Title: Whole-cell proteomes of human HFE gastric epithelial, MKN and NUGC gastric cancer cell lines [1-173 of 695]

Three human gastric cell lines were profiled by label-free whole-cell proteomics: HFE, a non-cancerous gastric epithelial line, and two gastric cancer lines from the MKN and NUGC series. The samples come from a study on IQGAP1, a cytoskeletal scaffold protein that also regulates alternative splicing in gastric cancer cells, including splicing of the complex I subunit NDUFS4.

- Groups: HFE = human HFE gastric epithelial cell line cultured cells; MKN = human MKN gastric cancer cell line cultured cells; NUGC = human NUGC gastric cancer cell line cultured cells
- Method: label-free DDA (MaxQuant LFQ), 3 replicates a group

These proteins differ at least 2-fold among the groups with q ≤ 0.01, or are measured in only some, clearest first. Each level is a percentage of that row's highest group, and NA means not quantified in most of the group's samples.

gene	protein id	protein	HFE	MKN	NUGC
VIM	P08670	Vimentin	100	<1	<1
FLNC	Q14315	Filamin-C	100	<1	<1
CA2	P00918	Carbonic anhydrase 2	<1	<1	100
AKR1B10	O60218	Aldo-keto reductase family 1 member B10	<1	<1	100
KRT8	P05787	Keratin, type II cytoskeletal 8	<1	100	69
AGR2	O95994	Anterior gradient protein 2 homolog	<1	100	14
EPPK1	P58107	Epiplakin	<1	<1	100
DPYSL3	Q14195	Dihydropyrimidinase-related protein 3	100	11	<1
AKR1C3	P42330	Aldo-keto reductase family 1 member C3	<1	51	100
FLNA	P21333	Filamin-A	100	8	2
EPB41L2	O43491	Band 4.1-like protein 2	29	100	1
PLS1	Q14651	Plastin-1	1	24	100
SERPINB5	P36952	Serpin B5	<1	100	4
KRT18	P05783	Keratin, type I cytoskeletal 18	<1	100	52
MYOF	Q9NZM1	Myoferlin	12	100	<1
HSPB1	P04792	Heat shock protein beta-1	100	20	<1
MYO6	Q9UM54	Unconventional myosin-VI	<1	100	4
LGALS4	P56470	Galectin-4	1	43	100
JUP	P14923	Junction plakoglobin	2	100	54
ALDH3A1	P30838	Aldehyde dehydrogenase, dimeric NADP-preferring	<1	13	100
ANXA4	P09525	Annexin A4	<1	12	100
LGALS1	P09382	Galectin-1	100	3	1
ITGB4	P16144	Integrin beta-4	2	56	100
UGT1A6	P19224	UDP-glucuronosyltransferase 1A6	1	29	100
CKAP4	Q07065	Cytoskeleton-associated protein 4	100	26	3
CAPG	P40121	Macrophage-capping protein	26	100	4
ACSM3	Q53FZ2	Acyl-coenzyme A synthetase ACSM3, mitochondrial	NA	2	100
DSP	P15924	Desmoplakin	2	100	2
MYH14	Q7Z406	Myosin-14	19	3	100
ANXA6	P08133	Annexin A6	100	NA	1
VIL1	P09327	Villin-1	1	78	100
SQSTM1	Q13501	Sequestosome-1	10	7	100
ANXA10	Q9UJ72	Annexin A10	NA	100	3
SUCLG2	Q96I99	Succinate--CoA ligase [GDP-forming] subunit beta, mitochondrial	3	7	100
S100A10	P60903	Protein S100-A10	55	100	5
IQGAP2	Q13576	Ras GTPase-activating-like protein IQGAP2	6	70	100
EPS8L2	Q9H6S3	Epidermal growth factor receptor kinase substrate 8-like protein 2	3	3	100
CSTB	P04080	Cystatin-B	5	100	18
MSN	P26038	Moesin	100	3	21
PNPO	Q9NVS9	Pyridoxine-5'-phosphate oxidase	5	19	100
POF1B	Q8WVV4	Protein POF1B	3	100	15
MARCKS	P29966	Myristoylated alanine-rich C-kinase substrate	100	16	4
ENO2	P09104	Gamma-enolase	100	7	40
ACOX1	Q15067	Peroxisomal acyl-coenzyme A oxidase 1	9	16	100
FLNB	O75369	Filamin-B	94	100	12
ACOT7	O00154	Cytosolic acyl coenzyme A thioester hydrolase	100	65	11
GMDS	O60547	GDP-mannose 4,6 dehydratase	8	86	100
ALDH2	P05091	Aldehyde dehydrogenase, mitochondrial	9	23	100
GSR	P00390	Glutathione reductase, mitochondrial	8	22	100
DCXR	Q7Z4W1	L-xylulose reductase	11	6	100
MAP1B	P46821	Microtubule-associated protein 1B	100	3	5
HSD17B2	P37059	17-beta-hydroxysteroid dehydrogenase type 2	NA	7	100
IDH1	O75874	Isocitrate dehydrogenase [NADP] cytoplasmic	7	39	100
TTLL12	Q14166	Tubulin--tyrosine ligase-like protein 12	11	33	100
NAPRT	Q6XQN6	Nicotinate phosphoribosyltransferase	10	5	100
ECH1	Q13011	Delta(3,5)-Delta(2,4)-dienoyl-CoA isomerase, mitochondrial	7	100	89
UGDH	O60701	UDP-glucose 6-dehydrogenase	15	45	100
MVP	Q14764	Major vault protein	12	39	100
PYGB	P11216	Glycogen phosphorylase, brain form	7	88	100
TJP2	Q9UDY2	Tight junction protein 2	7	47	100
TST	Q16762	Thiosulfate sulfurtransferase	NA	7	100
SLC25A22	Q9H936	Mitochondrial glutamate carrier 1	NA	7	100
PPA2	Q9H2U2	Inorganic pyrophosphatase 2, mitochondrial	13	63	100
CALU	O43852	Calumenin	100	15	8
PYCR1	P32322	Pyrroline-5-carboxylate reductase 1, mitochondrial	4	32	100
AKAP12	Q02952	A-kinase anchor protein 12	100	NA	9
HYOU1	Q9Y4L1	Hypoxia up-regulated protein 1	20	100	24
ACAA2	P42765	3-ketoacyl-CoA thiolase, mitochondrial	39	100	11
SUCLG1	P53597	Succinate--CoA ligase [ADP/GDP-forming] subunit alpha, mitochondrial	13	26	100
PLIN3	O60664	Perilipin-3	100	77	16
AKR1C2	P52895	Aldo-keto reductase family 1 member C2	NA	12	100
RECQL	P46063	ATP-dependent DNA helicase Q1	100	22	14
MAPRE1	Q15691	Microtubule-associated protein RP/EB family member 1	100	52	16
P4HA1	P13674	Prolyl 4-hydroxylase subunit alpha-1	100	51	13
ITGA6	P23229	Integrin alpha-6	15	56	100
ALDH1A1	P00352	Aldehyde dehydrogenase 1A1	4	100	NA
APRT	P07741	Adenine phosphoribosyltransferase	13	73	100
TUBB6	Q9BUF5	Tubulin beta-6 chain	100	7	13
CAST	P20810	Calpastatin	100	88	15
DSG2	Q14126	Desmoglein-2	14	100	8
ACAA1	P09110	3-ketoacyl-CoA thiolase, peroxisomal	11	75	100
AHNAK	Q09666	Neuroblast differentiation-associated protein AHNAK	100	22	44
MYH10	P35580	Myosin-10	100	44	8
PLOD2	O00469	Procollagen-lysine,2-oxoglutarate 5-dioxygenase 2	100	15	NA
ANXA5	P08758	Annexin A5	100	68	23
P4HA2	O15460	Prolyl 4-hydroxylase subunit alpha-2	100	7	NA
HADH	Q16836	Hydroxyacyl-coenzyme A dehydrogenase, mitochondrial	9	100	23
ALDH7A1	P49419	Alpha-aminoadipic semialdehyde dehydrogenase	100	79	15
ECI1	P42126	Enoyl-CoA delta isomerase 1, mitochondrial	13	8	100
ALDH1B1	P30837	Aldehyde dehydrogenase X, mitochondrial	36	19	100
PCBD1	P61457	Pterin-4-alpha-carbinolamine dehydratase	14	100	59
MIF	P14174	Macrophage migration inhibitory factor	NA	100	13
MYH9	P35579	Myosin-9	100	26	29
CTNNB1	P35222	Catenin beta-1	40	100	8
PKM	P14618	Pyruvate kinase PKM	85	100	26
PCK2	Q16822	Phosphoenolpyruvate carboxykinase [GTP], mitochondrial	15	50	100
MCCC2	Q9HCC0	Methylcrotonoyl-CoA carboxylase beta chain, mitochondrial	19	84	100
ITGB1	P05556	Integrin beta-1	100	29	19
IGF2BP3	O00425	Insulin-like growth factor 2 mRNA-binding protein 3	25	75	100
TXN	P10599	Thioredoxin	17	59	100
GSTP1	P09211	Glutathione S-transferase P	25	65	100
PTPN1	P18031	Tyrosine-protein phosphatase non-receptor type 1	100	29	16
GNAI2	P04899	Guanine nucleotide-binding protein G(i) subunit alpha-2	100	24	29
EHD4	Q9H223	EH domain-containing protein 4	100	33	16
TRAP1	Q12931	Heat shock protein 75 kDa, mitochondrial	23	40	100
COL6A3	P12111	Collagen alpha-3(VI) chain	100	11	24
SERPINB6	P35237	Serpin B6	100	80	22
KPNA2	P52292	Importin subunit alpha-1	100	21	23
RDX	P35241	Radixin	100	19	20
CNN2	Q99439	Calponin-2	100	75	20
TACO1	Q9BSH4	Translational activator of cytochrome c oxidase 1	10	28	100
SULT1A1	P50225	Sulfotransferase 1A1	NA	14	100
PGM1	P36871	Phosphoglucomutase-1	66	100	26
EDC4	Q6P2E9	Enhancer of mRNA-decapping protein 4	100	41	18
DBN1	Q16643	Drebrin	100	23	21
IPO5	O00410	Importin-5	77	100	29
PPA1	Q15181	Inorganic pyrophosphatase	27	100	78
ANPEP	P15144	Aminopeptidase N	33	11	100
RNH1	P13489	Ribonuclease inhibitor	100	22	90
ZYX	Q15942	Zyxin	100	14	NA
ACTN1	P12814	Alpha-actinin-1	100	48	26
FASN	P49327	Fatty acid synthase	29	57	100
ASNS	P08243	Asparagine synthetase [glutamine-hydrolyzing]	9	100	22
SORD	Q00796	Sorbitol dehydrogenase	24	100	80
CAMK2D	Q13557	Calcium/calmodulin-dependent protein kinase type II subunit delta	19	100	51
ABCF2	Q9UG63	ATP-binding cassette sub-family F member 2	34	100	15
NSUN2	Q08J23	RNA cytosine C(5)-methyltransferase NSUN2	30	100	26
CHORDC1	Q9UHD1	Cysteine and histidine-rich domain-containing protein 1	12	100	46
IARS2	Q9NSE4	Isoleucine--tRNA ligase, mitochondrial	5	35	100
SLC2A1	P11166	Solute carrier family 2, facilitated glucose transporter member 1	NA	100	19
PKP2	Q99959	Plakophilin-2	NA	100	20
CAVIN1	Q6NZI2	Caveolae-associated protein 1	100	7	NA
ASS1	P00966	Argininosuccinate synthase	NA	19	100
GFPT1	Q06210	Glutamine--fructose-6-phosphate aminotransferase [isomerizing] 1	24	35	100
G6PD	P11413	Glucose-6-phosphate 1-dehydrogenase	30	26	100
MAP4	P27816	Microtubule-associated protein 4	100	27	38
GNB1	P62873	Guanine nucleotide-binding protein G(I)/G(S)/G(T) subunit beta-1	100	29	64
HK1	P19367	Hexokinase-1	100	22	35
ADH5	P11766	Alcohol dehydrogenase class-3	95	100	24
SPR	P35270	Sepiapterin reductase	23	100	92
ETFA	P13804	Electron transfer flavoprotein subunit alpha, mitochondrial	30	100	74
CAV1	Q03135	Caveolin-1	100	21	NA
PDLIM7	Q9NR12	PDZ and LIM domain protein 7	100	25	16
TLN1	Q9Y490	Talin-1	100	31	42
JPT1	Q9UK76	Jupiter microtubule associated homolog 1	33	24	100
NCAPD2	Q15021	Condensin complex subunit 1	100	36	17
PPIA	P62937	Peptidyl-prolyl cis-trans isomerase A	27	100	75
BPNT1	O95861	3'(2'),5'-bisphosphate nucleotidase 1	20	32	100
CENPV	Q7Z7K6	Centromere protein V	NA	100	21
DPP3	Q9NY33	Dipeptidyl peptidase 3	29	56	100
PDLIM1	O00151	PDZ and LIM domain protein 1	100	48	30
HSD17B12	Q53GQ0	Very-long-chain 3-oxoacyl-CoA reductase	16	78	100
CAT	P04040	Catalase	17	93	100
BLVRB	P30043	Flavin reductase (NADPH)	20	79	100
CMPK1	P30085	UMP-CMP kinase	13	43	100
CAPN2	P17655	Calpain-2 catalytic subunit	100	43	22
PAK1	Q13153	Serine/threonine-protein kinase PAK 1	NA	100	20
STMN1	P16949	Stathmin	100	19	12
RCN2	Q14257	Reticulocalbin-2	65	100	20
PSPH	P78330	Phosphoserine phosphatase	14	100	76
HSPD1	P10809	60 kDa heat shock protein, mitochondrial	31	48	100
MET	P08581	Hepatocyte growth factor receptor	NA	100	32
TRIP13	Q15645	Pachytene checkpoint protein 2 homolog	95	100	26
GNPNAT1	Q96EK6	Glucosamine 6-phosphate N-acetyltransferase	28	49	100
TNKS1BP1	Q9C0C2	182 kDa tankyrase-1-binding protein	73	28	100
POP1	Q99575	Ribonucleases P/MRP protein subunit POP1	27	16	100
S100A14	Q9HCY8	Protein S100-A14	NA	20	100
ESYT1	Q9BSJ8	Extended synaptotagmin-1	100	42	33
CLIC4	Q9Y696	Chloride intracellular channel protein 4	100	46	20
TPM4	P67936	Tropomyosin alpha-4 chain	100	45	31
CDK1	P06493	Cyclin-dependent kinase 1	100	50	24
MANF	P55145	Mesencephalic astrocyte-derived neurotrophic factor	NA	100	20
ACP1	P24666	Low molecular weight phosphotyrosine protein phosphatase	50	26	100

The two cancer lines share a strong epithelial signature, with keratins 8 and 18, villin-1, galectin-4 and junction plakoglobin high, while the NUGC line also peaks in detoxifying enzymes such as AKR1B10, ALDH3A1 and UGT1A6, and in carbonic anhydrase 2. The HFE line instead is highest in vimentin, filamins A and C, galectin-1 and HSPB1, and lowest of the three lines in keratins 8 and 18. So despite its epithelial origin, it carries a more mesenchymal-like protein profile in culture, and may be less purely gastric epithelial than its name suggests.